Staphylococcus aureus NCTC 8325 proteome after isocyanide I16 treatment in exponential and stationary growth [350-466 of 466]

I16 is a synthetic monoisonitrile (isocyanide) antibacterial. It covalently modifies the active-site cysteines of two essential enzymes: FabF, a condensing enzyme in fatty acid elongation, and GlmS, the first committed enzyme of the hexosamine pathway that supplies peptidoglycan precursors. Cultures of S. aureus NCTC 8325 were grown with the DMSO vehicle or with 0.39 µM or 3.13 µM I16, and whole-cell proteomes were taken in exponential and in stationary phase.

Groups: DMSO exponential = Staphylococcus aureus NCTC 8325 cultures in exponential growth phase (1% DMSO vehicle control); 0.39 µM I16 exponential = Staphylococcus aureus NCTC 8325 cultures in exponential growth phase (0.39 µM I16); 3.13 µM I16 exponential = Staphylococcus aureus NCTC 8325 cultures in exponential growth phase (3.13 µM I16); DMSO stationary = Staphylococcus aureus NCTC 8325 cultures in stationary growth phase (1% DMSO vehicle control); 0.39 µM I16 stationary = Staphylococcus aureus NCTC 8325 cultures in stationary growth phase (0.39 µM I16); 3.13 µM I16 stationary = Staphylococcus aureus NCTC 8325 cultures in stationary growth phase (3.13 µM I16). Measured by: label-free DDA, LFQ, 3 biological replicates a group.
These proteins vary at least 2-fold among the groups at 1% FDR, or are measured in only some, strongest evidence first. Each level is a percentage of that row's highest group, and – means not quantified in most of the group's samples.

| Gene | Accession | Description | DMSO exponential | 0.39 µM I16 exponential | 3.13 µM I16 exponential | DMSO stationary | 0.39 µM I16 stationary | 3.13 µM I16 stationary |
| --- | --- | --- | --- | --- | --- | --- | --- | --- |
| pyrF | Q2FZ71 | Orotidine 5'-phosphate decarboxylase | 100 | 73 | 33 | 54 | 45 | 37 |
| SAOUHSC_00115 | Q2G1K7 | Non-specific protein-tyrosine kinase | 35 | 25 | – | 100 | 48 | – |
| SAOUHSC_01832 | Q2FXK2 | Aminotran_5 domain-containing protein | 29 | 26 | 45 | 85 | 79 | 100 |
| SAOUHSC_02555 | Q2FVW8 | Acyl-CoA_dh_2 domain-containing protein | 67 | 100 | 58 | 40 | 58 | 44 |
| scdA | P72360 | Iron-sulfur cluster repair protein ScdA | 47 | 74 | 57 | 55 | 73 | 100 |
| SAOUHSC_02036 | Q2FX62 | Phage structural protein, putative | 96 | 100 | 86 | 53 | 52 | 39 |
| purE | Q2FZJ5 | N5-carboxyaminoimidazole ribonucleotide mutase | 88 | 64 | 45 | 80 | 100 | 56 |
| fmtA | Q2FZK3 | Teichoic acid D-alanine hydrolase | 46 | 57 | 100 | 47 | 47 | 75 |
| ctaB | Q2G2B9 | Protoheme IX farnesyltransferase | – | 100 | 78 | 26 | – | 71 |
| msrR | Q7BHL7 | Regulatory protein MsrR | 59 | 66 | 100 | 47 | 47 | 60 |
| SAOUHSC_00319 | Q2G136 | Bac_luciferase domain-containing protein | 25 | 41 | 42 | 91 | 41 | 100 |
| SAOUHSC_00794 | Q2G033 | Glycolytic operon regulator | 92 | 100 | 98 | 52 | 51 | 50 |
| rplN | Q2FW16 | Large ribosomal subunit protein uL14 | 100 | 85 | 65 | 40 | 54 | 57 |
| hptS | Q2G1E0 | Sensor protein kinase HptS | 58 | 85 | 39 | 86 | 100 | 84 |
| SAOUHSC_02093 | Q2FX13 | UPF0435 protein SAOUHSC_02093 | 100 | 76 | 77 | 48 | 60 | 62 |
| SAOUHSC_00646 | Q2G2X6 | Penicillin-binding protein 4, putative | 100 | 88 | 82 | 53 | 46 | 58 |
| SAOUHSC_02697 | Q2FVL4 | Amino acid ABC transporter, ATP-binding protein, putative | 100 | 97 | 76 | 65 | 59 | 48 |
| SAOUHSC_00658 | Q2G0E8 | Phosphoenolpyruvate--glycerone phosphotransferase | 49 | 55 | 66 | 52 | 66 | 100 |
| rpsL | P0A0H0 | Small ribosomal subunit protein uS12 | 100 | 88 | 62 | 48 | 56 | 58 |
| SAOUHSC_02090 | Q2FX16 | Conserved hypothetical phage protein | 100 | 84 | 50 | 55 | 52 | 51 |
| SAOUHSC_00651 | Q2G2E2 | DUF2179 domain-containing protein | 48 | 59 | 45 | 80 | 100 | 74 |
| sfnaD | Q2FW70 | D-ornithine--citrate ligase | 46 | 56 | 48 | 100 | 85 | 67 |
| rlmH | Q2G252 | Ribosomal RNA large subunit methyltransferase H | 58 | 62 | 49 | 100 | 96 | 75 |
| SAOUHSC_00491 | Q2G0Q5 | 2-amino-4-hydroxy-6-hydroxymethyldihydropteridine diphosphokinase | 100 | 77 | 63 | 46 | 61 | 52 |
| cinA | Q2FZ10 | Putative competence-damage inducible protein | 64 | 49 | 66 | 66 | 73 | 100 |
| SAOUHSC_02264 | Q2FWM5 | Accessory gene regulator protein C | 35 | – | – | 100 | 89 | 54 |
| mtlD | Q2FW96 | Mannitol-1-phosphate 5-dehydrogenase | 100 | 98 | 92 | 63 | 58 | 50 |
| SAOUHSC_02855 | Q2FV81 | LysM domain protein | 39 | 41 | – | 100 | 91 | 37 |
| SAOUHSC_00061 | Q2G1P3 | Oleate hydratase | 42 | 100 | 32 | 25 | 83 | 30 |
| SAOUHSC_00897 | Q2FZU3 | GP-PDE domain-containing protein | 68 | 100 | 54 | 38 | 54 | 55 |
| SAOUHSC_02091 | Q2FX15 | HotDog ACOT-type domain-containing protein | 81 | 100 | 74 | 37 | 47 | 67 |
| SAOUHSC_00308 | Q2G147 | Lipoate--protein ligase | 100 | 70 | 71 | 42 | 62 | 87 |
| SAOUHSC_00039 | Q2G1R3 | tRNA-dihydrouridine synthase | 100 | 94 | 72 | 62 | 59 | 36 |
| SAOUHSC_00637 | Q2G2L2 | ABC transporter domain-containing protein | 53 | 53 | 57 | 100 | 79 | 46 |
| tarJ' | Q2G1C4 | Ribulose-5-phosphate reductase 2 | 45 | 57 | 59 | 88 | 100 | 98 |
| SAOUHSC_00085 | Q2G1M2 | Uncharacterized protein | 52 | 37 | 34 | 100 | 57 | 44 |
| rpiA | Q2FVT0 | Ribose-5-phosphate isomerase A | 56 | 66 | 50 | 57 | 81 | 100 |
| SAOUHSC_00656 | Q2G0E9 | DhaL domain-containing protein | 50 | 57 | 73 | 59 | 74 | 100 |
| groES | Q2FWN3 | Co-chaperonin GroES | 58 | 66 | 100 | 55 | 51 | 50 |
| SAOUHSC_00455 | Q2G2W9 | PSP1 C-terminal domain-containing protein | 79 | 76 | 39 | 100 | 89 | 60 |
| ptsG | Q2G1G8 | PTS system glucose-specific EIICBA component | 91 | 100 | 96 | 77 | 67 | 44 |
| SAOUHSC_00979 | Q2FZM1 | N-acetyltransferase domain-containing protein | 44 | 100 | 100 | 91 | 84 | 94 |
| SAOUHSC_00107 | Q2G1L5 | Bifunctional metallophosphatase/5'-nucleotidase | 37 | 44 | 45 | 100 | 89 | 50 |
| SAOUHSC_02448 | Q2G2D6 | Alpha/beta hydrolase | 62 | 70 | 100 | 49 | 53 | 71 |
| rplB | P60430 | Large ribosomal subunit protein uL2 | 100 | 90 | 71 | 65 | 58 | 50 |
| rplU | Q2FXS8 | Large ribosomal subunit protein bL21 | 100 | 87 | 76 | 64 | 64 | 49 |
| gcvH | Q2FZZ8 | Glycine cleavage system H protein | 66 | 57 | 49 | 100 | 90 | 58 |
| xpt | Q2G0Y9 | Xanthine phosphoribosyltransferase | 100 | 86 | 69 | 97 | 84 | 48 |
| SAOUHSC_01311 | Q2FYW3 | ABC transporter, ATP-binding protein, putative | – | – | 100 | – | – | 36 |
| esxB | Q2G182 | Type VII secretion system extracellular protein B | 79 | 100 | 92 | 37 | 64 | 71 |
| SAOUHSC_01264 | Q2FZ07 | Uncharacterized protein | 56 | 62 | 100 | 59 | 45 | 44 |
| lacD | P0A011 | Tagatose 1,6-diphosphate aldolase | 95 | 100 | 51 | 50 | 49 | 39 |
| SAOUHSC_00976 | Q2FZM4 | Fe/B12 periplasmic-binding domain-containing protein | 98 | 100 | 68 | 37 | 71 | 71 |
| nanA | Q2G160 | N-acetylneuraminate lyase | 70 | 72 | 49 | 76 | 99 | 100 |
| sarV | Q2FVY9 | HTH-type transcriptional regulator SarV | – | 47 | 40 | 100 | 63 | 52 |
| acpS | Q9ZAH6 | Holo-[acyl-carrier-protein] synthase | 100 | 89 | 70 | 46 | 48 | 68 |
| SAOUHSC_01768 | Q2FXR7 | DNA-3-methyladenine glycosylase I | 44 | 55 | 92 | 96 | 98 | 100 |
| rpmI | Q2FXQ0 | Large ribosomal subunit protein bL35 | 100 | 89 | 61 | 44 | 57 | 54 |
| SAOUHSC_00579 | Q2G0I6 | Phosphomevalonate kinase | 100 | 83 | 86 | 81 | 67 | 35 |
| rplO | P0A0F8 | Large ribosomal subunit protein uL15 | 100 | 83 | 68 | 62 | 60 | 45 |
| SAOUHSC_01354 | Q2G2N5 | Sodium:alanine symporter family protein, putative | 90 | 75 | 69 | 100 | 73 | 38 |
| lrgB | P60643 | Antiholin-like protein LrgB | 96 | 100 | 44 | 52 | 62 | 46 |
| SAOUHSC_00296 | Q2G159 | ROK family protein | 80 | 65 | 49 | 89 | 100 | 88 |
| SAOUHSC_02472 | Q2FW45 | AAA domain-containing protein | 44 | 34 | 41 | 100 | 60 | 51 |
| SAOUHSC_01290 | Q2FYY3 | DNA-binding protein | 47 | 54 | 35 | 100 | 84 | 77 |
| SAOUHSC_01896 | Q2FXF3 | Staphylococcal protein | 100 | 94 | 90 | 42 | 62 | 56 |
| SAOUHSC_00128 | Q2G1J4 | Cap5O protein/UDP-N-acetyl-D-mannosaminuronic acid dehydrogenase | 62 | 69 | 58 | 47 | 87 | 100 |
| SAOUHSC_02871 | Q2FV66 | Acetyltransferase | 64 | 81 | 100 | 47 | 72 | 65 |
| SAOUHSC_02330 | Q2FWG1 | Phosphomethylpyrimidine kinase | 35 | 42 | 100 | 39 | 54 | 50 |
| hutH | Q2G2P7 | Histidine ammonia-lyase | 64 | 49 | 61 | 68 | 100 | 77 |
| SAOUHSC_02323 | Q2FWG8 | Cardiolipin synthase | 53 | 52 | 49 | 100 | 95 | 82 |
| SAOUHSC_02129 | Q2G2R7 | Staphostatin_A domain-containing protein | 85 | 38 | 37 | 100 | 47 | – |
| SAOUHSC_01313 | Q2FYW1 | Histidine kinase | – | – | 37 | – | – | 100 |
| crtN | Q2FV60 | 4,4'-diapophytoene desaturase (4,4'-diaponeurosporene-forming) | 58 | 53 | 38 | 100 | 88 | 61 |
| SAOUHSC_02474 | Q2FW43 | Uncharacterized protein | 58 | 48 | 37 | 100 | 87 | 56 |
| hrtA | Q2FVR1 | Putative hemin import ATP-binding protein HrtA | 43 | – | – | – | 100 | – |
| SAOUHSC_00181 | Q2G1E4 | AP_endonuc_2 domain-containing protein | 89 | 100 | 78 | 42 | 61 | 77 |
| SAOUHSC_01874 | Q2FXH3 | Rhodanese domain-containing protein | 100 | 92 | 96 | 87 | 71 | 49 |
| SAOUHSC_01032 | Q2FZH2 | Cytochrome d ubiquinol oxidase, subunit II, putative | – | 58 | 100 | – | 50 | 53 |
| cntD | Q2FVF0 | Metal-staphylopine import system ATP-binding protein CntD | 60 | 100 | 44 | 35 | 45 | 51 |
| SAOUHSC_00974 | Q2FZM6 | Glycosyl transferase, group 1 | 48 | 72 | 66 | 97 | 100 | 84 |
| rplT | Q2FXQ1 | Large ribosomal subunit protein bL20 | 100 | 96 | 68 | 50 | 63 | 53 |
| SAOUHSC_01206 | Q2FZ47 | UPF0122 protein SAOUHSC_01206 | 100 | 66 | 53 | 48 | 56 | 43 |
| SAOUHSC_02139 | Q2FWY2 | Pyrazinamidase/nicotinamidase, putative | 46 | 54 | 100 | 39 | 56 | 36 |
| SAOUHSC_01044 | Q2G2A2 | UPF0223 protein SAOUHSC_01044 | 60 | 49 | 49 | 88 | 100 | 71 |
| rsmG | Q2FUQ4 | Ribosomal RNA small subunit methyltransferase G | 100 | 78 | 90 | 65 | 63 | 47 |
| SAOUHSC_01730 | Q2FXV1 | UPF0337 protein SAOUHSC_01730 | 77 | 63 | 49 | 100 | 67 | 40 |
| metN2 | Q2FZZ2 | Methionine import ATP-binding protein MetN 2 | 44 | 57 | – | 100 | 98 | 62 |
| SAOUHSC_02920 | Q2FV20 | 2-dehydropantoate 2-reductase | 73 | 77 | 100 | 49 | 59 | 100 |
| SAOUHSC_00811 | Q2G016 | N-acetyltransferase domain-containing protein | 100 | 78 | 67 | 56 | 48 | 45 |
| acyP | Q2FYM9 | Acylphosphatase | 46 | 62 | 80 | 65 | 66 | 100 |
| SAOUHSC_01729 | Q2FXV2 | Uncharacterized protein | 88 | 63 | 47 | 100 | 87 | 55 |
| SAOUHSC_00202 | Q2G2P4 | DUF488 domain-containing protein | 93 | 96 | 96 | 45 | 48 | 100 |
| SAOUHSC_02991 | Q2FUW0 | Flavin_Reduct domain-containing protein | 47 | 55 | 68 | 70 | 86 | 100 |
| SAOUHSC_01414 | Q2G2J7 | Uncharacterized protein | 82 | 94 | 80 | 100 | 64 | 49 |
| SAOUHSC_01502 | Q2FYF0 | ATP-dependent DNA helicase RecQ, putative | 64 | 57 | 44 | 99 | 100 | 84 |
| SAOUHSC_02185 | Q2FWU0 | Phi PVL orf 13-like protein | 66 | 55 | 53 | 100 | 46 | 53 |
| asp2 | Q2FUW4 | Accessory Sec system protein Asp2 | – | – | 49 | 100 | 40 | – |
| SAOUHSC_00501 | Q2G0P9 | NupC/NupG family nucleoside CNT transporter | 50 | 75 | 58 | 100 | 97 | 46 |
| SAOUHSC_00330 | Q2G126 | DUF1398 domain-containing protein | 78 | 81 | 100 | 53 | 50 | 45 |
| dapH | Q2FYN7 | 2,3,4,5-tetrahydropyridine-2,6-dicarboxylate N-acetyltransferase | 72 | 47 | 47 | 100 | 97 | 74 |
| cobB | Q53700 | NAD-dependent protein deacetylase | 54 | 44 | 57 | 63 | 100 | 98 |
| SAOUHSC_01877 | Q2FXH0 | Radical SAM core domain-containing protein | 100 | 92 | 98 | 46 | 66 | 52 |
| trmR | Q2FXW3 | tRNA 5-hydroxyuridine methyltransferase | 100 | 76 | 76 | 59 | 66 | 49 |
| dnaB | Q2FXP4 | Replicative helicase loading/DNA remodeling protein DnaB | 48 | 54 | 45 | 100 | 45 | 51 |
| SAOUHSC_01137 | Q2FZA2 | Noncanonical pyrimidine nucleotidase, YjjG family | 44 | 54 | 77 | 91 | 100 | 44 |
| SAOUHSC_01583 | Q2FY82 | Conserved hypothetical phage protein | – | 83 | – | 100 | 79 | 48 |
| xerC | Q2FZ30 | Tyrosine recombinase XerC | 100 | 86 | 56 | 91 | 92 | 49 |
| SAOUHSC_01440 | Q2FYK0 | Probable queuosine precursor transporter | 100 | – | 87 | 99 | 88 | 49 |
| SAOUHSC_02556 | Q2FVW7 | Acyl-CoA dehydrogenase | 80 | 100 | 82 | 53 | 66 | 46 |
| SAOUHSC_00180 | Q2G1E5 | Gfo/Idh/MocA family oxidoreductase | 82 | 100 | 69 | 51 | 58 | 48 |
| SAOUHSC_00468 | Q2G0S6 | RidA family protein | 88 | 78 | 75 | 100 | 90 | 47 |
| plsY | Q2FYS6 | Glycerol-3-phosphate acyltransferase | 58 | 73 | 60 | 100 | 87 | 49 |
| SAOUHSC_00693 | Q2G0B2 | Amino acid ABC transporter ATP-binding/permease protein | 58 | 49 | 100 | 83 | 68 | 79 |
| ribBA | Q2FXG1 | Riboflavin biosynthesis protein RibBA | 100 | 70 | – | 50 | – | – |
| SAOUHSC_01051 | Q2G2G5 | DUF4064 domain-containing protein | 50 | 66 | 89 | 100 | 95 | 99 |
| SAOUHSC_02891 | Q2FV48 | HTH tetR-type domain-containing protein | 100 | 72 | – | 79 | 70 | – |